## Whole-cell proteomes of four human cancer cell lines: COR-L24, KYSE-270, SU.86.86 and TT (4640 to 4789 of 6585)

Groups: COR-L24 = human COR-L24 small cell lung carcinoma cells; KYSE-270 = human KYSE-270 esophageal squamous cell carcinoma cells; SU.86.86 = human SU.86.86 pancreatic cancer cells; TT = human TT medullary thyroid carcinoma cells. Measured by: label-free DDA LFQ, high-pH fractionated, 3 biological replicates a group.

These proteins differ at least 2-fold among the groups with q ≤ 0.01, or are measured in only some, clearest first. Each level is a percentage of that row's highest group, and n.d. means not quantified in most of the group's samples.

{"Symbol": "ANTKMT", "Name": "Adenine nucleotide translocase lysine N-methyltransferase", "COR-L24": "n.d.", "KYSE-270": 35, "SU.86.86": 29, "TT": 100}
{"Symbol": "AP3S1", "Name": "AP-3 complex subunit sigma-1", "COR-L24": 100, "KYSE-270": 34, "SU.86.86": 29, "TT": 66}
{"Symbol": "ST13/ST13P4/ST13P5", "Name": "Hsc70-interacting protein", "COR-L24": 100, "KYSE-270": 41, "SU.86.86": 43, "TT": 70}
{"Symbol": "TMEM205", "Name": "Transmembrane protein 205", "COR-L24": 51, "KYSE-270": 75, "SU.86.86": 38, "TT": 100}
{"Symbol": "ZPR1", "Name": "Zinc finger protein ZPR1", "COR-L24": 100, "KYSE-270": 29, "SU.86.86": 62, "TT": 66}
{"Symbol": "CTTNBP2NL", "Name": "CTTNBP2 N-terminal-like protein", "COR-L24": 100, "KYSE-270": 93, "SU.86.86": 50, "TT": 24}
{"Symbol": "NECTIN2", "Name": "Nectin-2", "COR-L24": 59, "KYSE-270": 44, "SU.86.86": 100, "TT": 35}
{"Symbol": "YY1", "Name": "Transcriptional repressor protein YY1", "COR-L24": 39, "KYSE-270": 93, "SU.86.86": 100, "TT": 51}
{"Symbol": "FAM120A", "Name": "Constitutive coactivator of PPAR-gamma-like protein 1", "COR-L24": 47, "KYSE-270": 48, "SU.86.86": 100, "TT": 100}
{"Symbol": "GTF2H1", "Name": "General transcription factor IIH subunit 1", "COR-L24": 58, "KYSE-270": 100, "SU.86.86": 100, "TT": 33}
{"Symbol": "PRRC2C", "Name": "Protein PRRC2C", "COR-L24": 45, "KYSE-270": 64, "SU.86.86": 100, "TT": 78}
{"Symbol": "TARS2", "Name": "Threonine--tRNA ligase, mitochondrial", "COR-L24": 45, "KYSE-270": 78, "SU.86.86": 42, "TT": 100}
{"Symbol": "ATP2B2", "Name": "Plasma membrane calcium-transporting ATPase 2", "COR-L24": 100, "KYSE-270": "n.d.", "SU.86.86": "n.d.", "TT": 27}
{"Symbol": "EEF2", "Name": "Elongation factor 2", "COR-L24": 100, "KYSE-270": 45, "SU.86.86": 46, "TT": 71}
{"Symbol": "CTBS", "Name": "Di-N-acetylchitobiase", "COR-L24": "n.d.", "KYSE-270": 31, "SU.86.86": 34, "TT": 100}
{"Symbol": "ERCC5", "Name": "DNA excision repair protein ERCC-5", "COR-L24": 51, "KYSE-270": 51, "SU.86.86": 100, "TT": 29}
{"Symbol": "GSTO1", "Name": "Glutathione S-transferase omega-1", "COR-L24": 42, "KYSE-270": 46, "SU.86.86": 41, "TT": 100}
{"Symbol": "CHD6", "Name": "Chromodomain-helicase-DNA-binding protein 6", "COR-L24": 100, "KYSE-270": 56, "SU.86.86": 29, "TT": 50}
{"Symbol": "EXOSC3", "Name": "Exosome complex component RRP40", "COR-L24": 32, "KYSE-270": 100, "SU.86.86": 77, "TT": 38}
{"Symbol": "PSMA2", "Name": "Proteasome subunit alpha type-2", "COR-L24": 100, "KYSE-270": 33, "SU.86.86": 56, "TT": 58}
{"Symbol": "IQGAP2", "Name": "Ras GTPase-activating-like protein IQGAP2", "COR-L24": 38, "KYSE-270": 89, "SU.86.86": 100, "TT": 67}
{"Symbol": "FBXO22", "Name": "F-box only protein 22", "COR-L24": 73, "KYSE-270": 37, "SU.86.86": 100, "TT": 60}
{"Symbol": "NDUFB4", "Name": "NADH dehydrogenase [ubiquinone] 1 beta subcomplex subunit 4", "COR-L24": 37, "KYSE-270": 87, "SU.86.86": 78, "TT": 100}
{"Symbol": "TMED5", "Name": "Transmembrane emp24 domain-containing protein 5", "COR-L24": 86, "KYSE-270": 100, "SU.86.86": 94, "TT": 31}
{"Symbol": "FOXK1", "Name": "Forkhead box protein K1", "COR-L24": 40, "KYSE-270": 100, "SU.86.86": 48, "TT": 49}
{"Symbol": "ZC3H3", "Name": "Zinc finger CCCH domain-containing protein 3", "COR-L24": 28, "KYSE-270": 100, "SU.86.86": 24, "TT": 29}
{"Symbol": "SAMM50", "Name": "Sorting and assembly machinery component 50 homolog", "COR-L24": 38, "KYSE-270": 80, "SU.86.86": 100, "TT": 66}
{"Symbol": "EXOC7", "Name": "Exocyst complex component 7", "COR-L24": 57, "KYSE-270": 51, "SU.86.86": 40, "TT": 100}
{"Symbol": "TMEM208", "Name": "Transmembrane protein 208", "COR-L24": 30, "KYSE-270": 46, "SU.86.86": "n.d.", "TT": 100}
{"Symbol": "TUBGCP3", "Name": "Gamma-tubulin complex component 3", "COR-L24": 46, "KYSE-270": 38, "SU.86.86": 48, "TT": 100}
{"Symbol": "MICAL3", "Name": "[F-actin]-monooxygenase MICAL3", "COR-L24": 100, "KYSE-270": 29, "SU.86.86": 57, "TT": 27}
{"Symbol": "KXD1", "Name": "KxDL motif-containing protein 1", "COR-L24": 100, "KYSE-270": 29, "SU.86.86": "n.d.", "TT": 27}
{"Symbol": "PHF20L1", "Name": "PHD finger protein 20-like protein 1", "COR-L24": 88, "KYSE-270": 100, "SU.86.86": 33, "TT": 43}
{"Symbol": "WDR11", "Name": "WD repeat-containing protein 11", "COR-L24": 74, "KYSE-270": 39, "SU.86.86": 56, "TT": 100}
{"Symbol": "HERPUD2", "Name": "Homocysteine-responsive endoplasmic reticulum-resident ubiquitin-like domain member 2 protein", "COR-L24": 20, "KYSE-270": 68, "SU.86.86": 100, "TT": 33}
{"Symbol": "ELOVL5", "Name": "Very long chain fatty acid elongase 5", "COR-L24": 30, "KYSE-270": 67, "SU.86.86": 100, "TT": 54}
{"Symbol": "TEFM", "Name": "Transcription elongation factor, mitochondrial", "COR-L24": 33, "KYSE-270": 100, "SU.86.86": 40, "TT": 45}
{"Symbol": "NEURL4", "Name": "Neuralized-like protein 4", "COR-L24": 100, "KYSE-270": 21, "SU.86.86": 51, "TT": 92}
{"Symbol": "AP3B1", "Name": "AP-3 complex subunit beta-1", "COR-L24": 56, "KYSE-270": 42, "SU.86.86": 68, "TT": 100}
{"Symbol": "STRN", "Name": "Striatin", "COR-L24": 100, "KYSE-270": 39, "SU.86.86": 53, "TT": 38}
{"Symbol": "EFNA5", "Name": "Ephrin-A5", "COR-L24": 50, "KYSE-270": "n.d.", "SU.86.86": 15, "TT": 100}
{"Symbol": "ATF2", "Name": "Cyclic AMP-dependent transcription factor ATF-2", "COR-L24": 72, "KYSE-270": 62, "SU.86.86": 31, "TT": 100}
{"Symbol": "ZNF770", "Name": "Zinc finger protein 770", "COR-L24": 100, "KYSE-270": 63, "SU.86.86": "n.d.", "TT": 16}
{"Symbol": "ANKRD44", "Name": "Serine/threonine-protein phosphatase 6 regulatory ankyrin repeat subunit B", "COR-L24": 100, "KYSE-270": "n.d.", "SU.86.86": "n.d.", "TT": 28}
{"Symbol": "SVIP", "Name": "Small VCP/p97-interacting protein", "COR-L24": 100, "KYSE-270": 20, "SU.86.86": 64, "TT": 74}
{"Symbol": "EED", "Name": "Polycomb protein EED", "COR-L24": 69, "KYSE-270": 48, "SU.86.86": 100, "TT": 39}
{"Symbol": "RAB19", "Name": "Ras-related protein Rab-19", "COR-L24": 20, "KYSE-270": "n.d.", "SU.86.86": 28, "TT": 100}
{"Symbol": "PRMT1", "Name": "Protein arginine N-methyltransferase 1", "COR-L24": 41, "KYSE-270": 68, "SU.86.86": 100, "TT": 40}
{"Symbol": "CHRD", "Name": "Chordin", "COR-L24": "n.d.", "KYSE-270": 23, "SU.86.86": "n.d.", "TT": 100}
{"Symbol": "PABPC4", "Name": "Polyadenylate-binding protein 4", "COR-L24": 100, "KYSE-270": 48, "SU.86.86": 44, "TT": 49}
{"Symbol": "CDK5RAP3", "Name": "CDK5 regulatory subunit-associated protein 3", "COR-L24": 41, "KYSE-270": 47, "SU.86.86": 91, "TT": 100}
{"Symbol": "CTU1", "Name": "Cytoplasmic tRNA 2-thiolation protein 1", "COR-L24": 22, "KYSE-270": 52, "SU.86.86": 22, "TT": 100}
{"Symbol": "PRKCA", "Name": "Protein kinase C alpha type", "COR-L24": 100, "KYSE-270": 36, "SU.86.86": 37, "TT": "n.d."}
{"Symbol": "PCGF1", "Name": "Polycomb group RING finger protein 1", "COR-L24": 46, "KYSE-270": "n.d.", "SU.86.86": 27, "TT": 100}
{"Symbol": "IFT43", "Name": "Intraflagellar transport protein 43 homolog", "COR-L24": 100, "KYSE-270": 44, "SU.86.86": "n.d.", "TT": 22}
{"Symbol": "KATNAL1", "Name": "Katanin p60 ATPase-containing subunit A-like 1", "COR-L24": 100, "KYSE-270": 24, "SU.86.86": "n.d.", "TT": 100}
{"Symbol": "PRR11", "Name": "Proline-rich protein 11", "COR-L24": 35, "KYSE-270": 30, "SU.86.86": 100, "TT": "n.d."}
{"Symbol": "RIDA", "Name": "2-iminobutanoate/2-iminopropanoate deaminase", "COR-L24": 61, "KYSE-270": 100, "SU.86.86": 33, "TT": 39}
{"Symbol": "ASPSCR1", "Name": "Tether containing UBX domain for GLUT4", "COR-L24": 100, "KYSE-270": 83, "SU.86.86": 38, "TT": 74}
{"Symbol": "ARHGEF1", "Name": "Rho guanine nucleotide exchange factor 1", "COR-L24": 100, "KYSE-270": 52, "SU.86.86": 39, "TT": 73}
{"Symbol": "RPTOR", "Name": "Regulatory-associated protein of mTOR", "COR-L24": 75, "KYSE-270": 48, "SU.86.86": 37, "TT": 100}
{"Symbol": "MOGS", "Name": "Mannosyl-oligosaccharide glucosidase", "COR-L24": 45, "KYSE-270": 73, "SU.86.86": 100, "TT": 56}
{"Symbol": "MAX", "Name": "Protein max", "COR-L24": 32, "KYSE-270": 100, "SU.86.86": 50, "TT": 33}
{"Symbol": "KCTD5", "Name": "BTB/POZ domain-containing protein KCTD5", "COR-L24": 94, "KYSE-270": 100, "SU.86.86": 93, "TT": 37}
{"Symbol": "USF2", "Name": "Upstream stimulatory factor 2", "COR-L24": 53, "KYSE-270": 58, "SU.86.86": 100, "TT": 33}
{"Symbol": "ACOT8", "Name": "Acyl-coenzyme A thioesterase 8", "COR-L24": 76, "KYSE-270": 34, "SU.86.86": 100, "TT": 99}
{"Symbol": "WEE1", "Name": "Wee1-like protein kinase", "COR-L24": 100, "KYSE-270": 58, "SU.86.86": 32, "TT": 21}
{"Symbol": "GK5", "Name": "Glycerol kinase 5", "COR-L24": 100, "KYSE-270": 51, "SU.86.86": 24, "TT": "n.d."}
{"Symbol": "AAMP", "Name": "Angio-associated migratory cell protein", "COR-L24": 68, "KYSE-270": 38, "SU.86.86": 100, "TT": 45}
{"Symbol": "TINAGL1", "Name": "Tubulointerstitial nephritis antigen-like", "COR-L24": "n.d.", "KYSE-270": 31, "SU.86.86": 100, "TT": "n.d."}
{"Symbol": "APTX", "Name": "Aprataxin", "COR-L24": 61, "KYSE-270": 100, "SU.86.86": 57, "TT": 19}
{"Symbol": "DYNLL2", "Name": "Dynein light chain 2, cytoplasmic", "COR-L24": 100, "KYSE-270": 35, "SU.86.86": 64, "TT": 70}
{"Symbol": "ALKBH3", "Name": "Alpha-ketoglutarate-dependent dioxygenase alkB homolog 3", "COR-L24": 100, "KYSE-270": 14, "SU.86.86": "n.d.", "TT": 46}
{"Symbol": "TPT1", "Name": "Translationally-controlled tumor protein", "COR-L24": 100, "KYSE-270": 32, "SU.86.86": 64, "TT": 55}
{"Symbol": "BTBD2", "Name": "BTB/POZ domain-containing protein 2", "COR-L24": 26, "KYSE-270": "n.d.", "SU.86.86": 61, "TT": 100}
{"Symbol": "SPG21", "Name": "Maspardin", "COR-L24": 100, "KYSE-270": 58, "SU.86.86": 50, "TT": 32}
{"Symbol": "FZD2", "Name": "Frizzled-2", "COR-L24": "n.d.", "KYSE-270": 100, "SU.86.86": 25, "TT": "n.d."}
{"Symbol": "TCEA1", "Name": "Transcription elongation factor A protein 1", "COR-L24": 59, "KYSE-270": 40, "SU.86.86": 100, "TT": 80}
{"Symbol": "TTK", "Name": "Dual specificity protein kinase TTK", "COR-L24": 69, "KYSE-270": 100, "SU.86.86": 83, "TT": 19}
{"Symbol": "SDHAF2", "Name": "Succinate dehydrogenase assembly factor 2, mitochondrial", "COR-L24": 23, "KYSE-270": 100, "SU.86.86": 23, "TT": 19}
{"Symbol": "CDCA3", "Name": "Cell division cycle-associated protein 3", "COR-L24": 83, "KYSE-270": 44, "SU.86.86": 100, "TT": 37}
{"Symbol": "VAPA", "Name": "Vesicle-associated membrane protein-associated protein A", "COR-L24": 41, "KYSE-270": 38, "SU.86.86": 100, "TT": 56}
{"Symbol": "TDRKH", "Name": "Tudor and KH domain-containing protein", "COR-L24": 79, "KYSE-270": 100, "SU.86.86": 37, "TT": 89}
{"Symbol": "TCAF1", "Name": "TRPM8 channel-associated factor 1", "COR-L24": 41, "KYSE-270": 39, "SU.86.86": 41, "TT": 100}
{"Symbol": "MXRA7", "Name": "Matrix-remodeling-associated protein 7", "COR-L24": "n.d.", "KYSE-270": 26, "SU.86.86": 100, "TT": 76}
{"Symbol": "SNIP1", "Name": "Smad nuclear-interacting protein 1", "COR-L24": 65, "KYSE-270": 100, "SU.86.86": 56, "TT": 33}
{"Symbol": "RBL2", "Name": "Retinoblastoma-like protein 2", "COR-L24": 78, "KYSE-270": 72, "SU.86.86": 13, "TT": 100}
{"Symbol": "CEP350", "Name": "Centrosome-associated protein 350", "COR-L24": 100, "KYSE-270": 23, "SU.86.86": 26, "TT": 26}
{"Symbol": "TTLL5", "Name": "Tubulin polyglutamylase TTLL5", "COR-L24": 100, "KYSE-270": 27, "SU.86.86": "n.d.", "TT": "n.d."}
{"Symbol": "CHD2", "Name": "Chromodomain-helicase-DNA-binding protein 2", "COR-L24": 48, "KYSE-270": 54, "SU.86.86": 100, "TT": 45}
{"Symbol": "RAB27A", "Name": "Ras-related protein Rab-27A", "COR-L24": 41, "KYSE-270": 43, "SU.86.86": 100, "TT": 65}
{"Symbol": "PLRG1", "Name": "Pleiotropic regulator 1", "COR-L24": 41, "KYSE-270": 100, "SU.86.86": 79, "TT": 49}
{"Symbol": "MORF4L1", "Name": "Mortality factor 4-like protein 1", "COR-L24": 52, "KYSE-270": 100, "SU.86.86": 97, "TT": 38}
{"Symbol": "IKZF4", "Name": "Zinc finger protein Eos", "COR-L24": 100, "KYSE-270": 22, "SU.86.86": 46, "TT": 80}
{"Symbol": "BECN1", "Name": "Beclin-1", "COR-L24": 79, "KYSE-270": 45, "SU.86.86": 26, "TT": 100}
{"Symbol": "PHLDA3", "Name": "Pleckstrin homology-like domain family A member 3", "COR-L24": "n.d.", "KYSE-270": 100, "SU.86.86": "n.d.", "TT": 28}
{"Symbol": "CA13", "Name": "Carbonic anhydrase 13", "COR-L24": "n.d.", "KYSE-270": 22, "SU.86.86": 100, "TT": 27}
{"Symbol": "ERCC2", "Name": "General transcription and DNA repair factor IIH helicase subunit XPD", "COR-L24": 46, "KYSE-270": 100, "SU.86.86": 86, "TT": 37}
{"Symbol": "SMAP", "Name": "Small acidic protein", "COR-L24": 53, "KYSE-270": 31, "SU.86.86": 100, "TT": 92}
{"Symbol": "ATP5ME", "Name": "ATP synthase F(0) complex subunit e, mitochondrial", "COR-L24": 35, "KYSE-270": 100, "SU.86.86": 43, "TT": 97}
{"Symbol": "BCL10", "Name": "B-cell lymphoma/leukemia 10", "COR-L24": 24, "KYSE-270": 100, "SU.86.86": 30, "TT": "n.d."}
{"Symbol": "IPO4", "Name": "Importin-4", "COR-L24": 100, "KYSE-270": 42, "SU.86.86": 41, "TT": 61}
{"Symbol": "TRIM62", "Name": "E3 ubiquitin-protein ligase TRIM62", "COR-L24": 100, "KYSE-270": 35, "SU.86.86": "n.d.", "TT": "n.d."}
{"Symbol": "PNPLA2", "Name": "Patatin-like phospholipase domain-containing protein 2", "COR-L24": 100, "KYSE-270": 18, "SU.86.86": 35, "TT": "n.d."}
{"Symbol": "WDR48", "Name": "WD repeat-containing protein 48", "COR-L24": 37, "KYSE-270": 100, "SU.86.86": 40, "TT": 63}
{"Symbol": "BRAP", "Name": "BRCA1-associated protein", "COR-L24": 100, "KYSE-270": 62, "SU.86.86": "n.d.", "TT": 27}
{"Symbol": "RNF113A", "Name": "E3 ubiquitin-protein ligase RNF113A", "COR-L24": 31, "KYSE-270": 100, "SU.86.86": 34, "TT": 69}
{"Symbol": "RAB36", "Name": "Ras-related protein Rab-36", "COR-L24": 100, "KYSE-270": 81, "SU.86.86": 62, "TT": 26}
{"Symbol": "PEDS1", "Name": "Plasmanylethanolamine desaturase 1", "COR-L24": 25, "KYSE-270": 100, "SU.86.86": 53, "TT": 37}
{"Symbol": "UBQLN4", "Name": "Ubiquilin-4", "COR-L24": 100, "KYSE-270": 78, "SU.86.86": 34, "TT": 51}
{"Symbol": "EEF1B2", "Name": "Elongation factor 1-beta", "COR-L24": 96, "KYSE-270": 34, "SU.86.86": 100, "TT": 55}
{"Symbol": "IMMT", "Name": "MICOS complex subunit MIC60", "COR-L24": 43, "KYSE-270": 78, "SU.86.86": 100, "TT": 91}
{"Symbol": "U2AF2", "Name": "Splicing factor U2AF 65 kDa subunit", "COR-L24": 100, "KYSE-270": 95, "SU.86.86": 68, "TT": 42}
{"Symbol": "WASHC2C", "Name": "WASH complex subunit 2C", "COR-L24": 100, "KYSE-270": 67, "SU.86.86": 41, "TT": 85}
{"Symbol": "KBTBD11", "Name": "Kelch repeat and BTB domain-containing protein 11", "COR-L24": 65, "KYSE-270": 28, "SU.86.86": "n.d.", "TT": 100}
{"Symbol": "POMGNT1", "Name": "Protein O-linked-mannose beta-1,2-N-acetylglucosaminyltransferase 1", "COR-L24": 52, "KYSE-270": 35, "SU.86.86": 42, "TT": 100}
{"Symbol": "EIF2B5", "Name": "Translation initiation factor eIF2B subunit epsilon", "COR-L24": 100, "KYSE-270": 57, "SU.86.86": 42, "TT": 66}
{"Symbol": "PET117", "Name": "Protein PET117 homolog, mitochondrial", "COR-L24": 51, "KYSE-270": 100, "SU.86.86": 100, "TT": 15}
{"Symbol": "RAB4A", "Name": "Ras-related protein Rab-4A", "COR-L24": 35, "KYSE-270": 53, "SU.86.86": 42, "TT": 100}
{"Symbol": "ANAPC5", "Name": "Anaphase-promoting complex subunit 5", "COR-L24": 100, "KYSE-270": 92, "SU.86.86": 63, "TT": 33}
{"Symbol": "SIRT1", "Name": "NAD-dependent protein deacetylase sirtuin-1", "COR-L24": 100, "KYSE-270": 39, "SU.86.86": 57, "TT": 38}
{"Symbol": "POLDIP3", "Name": "Polymerase delta-interacting protein 3", "COR-L24": 87, "KYSE-270": 100, "SU.86.86": 82, "TT": 38}
{"Symbol": "ITSN2", "Name": "Intersectin-2", "COR-L24": 49, "KYSE-270": 36, "SU.86.86": 78, "TT": 100}
{"Symbol": "TMTC3", "Name": "Protein O-mannosyl-transferase TMTC3", "COR-L24": 44, "KYSE-270": 65, "SU.86.86": 100, "TT": 32}
{"Symbol": "TMED4", "Name": "Transmembrane emp24 domain-containing protein 4", "COR-L24": 59, "KYSE-270": 34, "SU.86.86": 67, "TT": 100}
{"Symbol": "SUMF1", "Name": "Formylglycine-generating enzyme", "COR-L24": "n.d.", "KYSE-270": 100, "SU.86.86": 42, "TT": 28}
{"Symbol": "ARCN1", "Name": "Coatomer subunit delta", "COR-L24": 65, "KYSE-270": 46, "SU.86.86": 90, "TT": 100}
{"Symbol": "CDC16", "Name": "Cell division cycle protein 16 homolog", "COR-L24": 41, "KYSE-270": 100, "SU.86.86": 92, "TT": 42}
{"Symbol": "ATRX", "Name": "Transcriptional regulator ATRX", "COR-L24": 77, "KYSE-270": 88, "SU.86.86": 43, "TT": 100}
{"Symbol": "BCL7B", "Name": "B-cell CLL/lymphoma 7 protein family member B", "COR-L24": "n.d.", "KYSE-270": 25, "SU.86.86": 100, "TT": 32}
{"Symbol": "INTS1", "Name": "Integrator complex subunit 1", "COR-L24": 49, "KYSE-270": 100, "SU.86.86": 67, "TT": 46}
{"Symbol": "PMF1", "Name": "Polyamine-modulated factor 1", "COR-L24": 100, "KYSE-270": 75, "SU.86.86": 32, "TT": 46}
{"Symbol": "HADH", "Name": "Hydroxyacyl-coenzyme A dehydrogenase, mitochondrial", "COR-L24": 69, "KYSE-270": 66, "SU.86.86": 31, "TT": 100}
{"Symbol": "DDOST", "Name": "Dolichyl-diphosphooligosaccharide--protein glycosyltransferase 48 kDa subunit", "COR-L24": 41, "KYSE-270": 49, "SU.86.86": 100, "TT": 75}
{"Symbol": "ARID4B", "Name": "AT-rich interactive domain-containing protein 4B", "COR-L24": 89, "KYSE-270": 36, "SU.86.86": 68, "TT": 100}
{"Symbol": "ALG10B", "Name": "Dol-P-Glc:Glc(2)Man(9)GlcNAc(2)-PP-Dol alpha-1,2-glucosyltransferase", "COR-L24": 45, "KYSE-270": 56, "SU.86.86": 100, "TT": 17}
{"Symbol": "SMARCD2", "Name": "SWI/SNF-related matrix-associated actin-dependent regulator of chromatin subfamily D member 2", "COR-L24": 42, "KYSE-270": 98, "SU.86.86": 100, "TT": 79}
{"Symbol": "CMTM6", "Name": "CKLF-like MARVEL transmembrane domain-containing protein 6", "COR-L24": 35, "KYSE-270": 50, "SU.86.86": 100, "TT": 46}
{"Symbol": "DPY19L1", "Name": "Protein C-mannosyl-transferase DPY19L1", "COR-L24": 46, "KYSE-270": 100, "SU.86.86": 97, "TT": 41}
{"Symbol": "MNT", "Name": "Max-binding protein MNT", "COR-L24": 100, "KYSE-270": 92, "SU.86.86": 24, "TT": 43}
{"Symbol": "RCCD1", "Name": "RCC1 domain-containing protein 1", "COR-L24": 45, "KYSE-270": 25, "SU.86.86": 38, "TT": 100}
{"Symbol": "TOR1AIP2", "Name": "Torsin-1A-interacting protein 2", "COR-L24": 43, "KYSE-270": 85, "SU.86.86": 99, "TT": 100}
{"Symbol": "MYD88", "Name": "Myeloid differentiation primary response protein MyD88", "COR-L24": 100, "KYSE-270": 43, "SU.86.86": 36, "TT": 61}
{"Symbol": "SLC9A1", "Name": "Sodium/hydrogen exchanger 1", "COR-L24": 44, "KYSE-270": 100, "SU.86.86": 34, "TT": 57}
{"Symbol": "ZCCHC7", "Name": "Zinc finger CCHC domain-containing protein 7", "COR-L24": "n.d.", "KYSE-270": 100, "SU.86.86": 44, "TT": 15}
{"Symbol": "BOLA1", "Name": "BolA-like protein 1", "COR-L24": 100, "KYSE-270": 19, "SU.86.86": 14, "TT": 74}
{"Symbol": "COA5", "Name": "Cytochrome c oxidase assembly factor 5", "COR-L24": "n.d.", "KYSE-270": 42, "SU.86.86": 24, "TT": 100}
{"Symbol": "PPP2CB", "Name": "Serine/threonine-protein phosphatase 2A catalytic subunit beta isoform", "COR-L24": 100, "KYSE-270": 43, "SU.86.86": 47, "TT": 68}
{"Symbol": "MYO18A", "Name": "Unconventional myosin-XVIIIa", "COR-L24": 71, "KYSE-270": 81, "SU.86.86": 47, "TT": 100}
{"Symbol": "MRPS10", "Name": "Small ribosomal subunit protein uS10m", "COR-L24": 33, "KYSE-270": 100, "SU.86.86": 74, "TT": 25}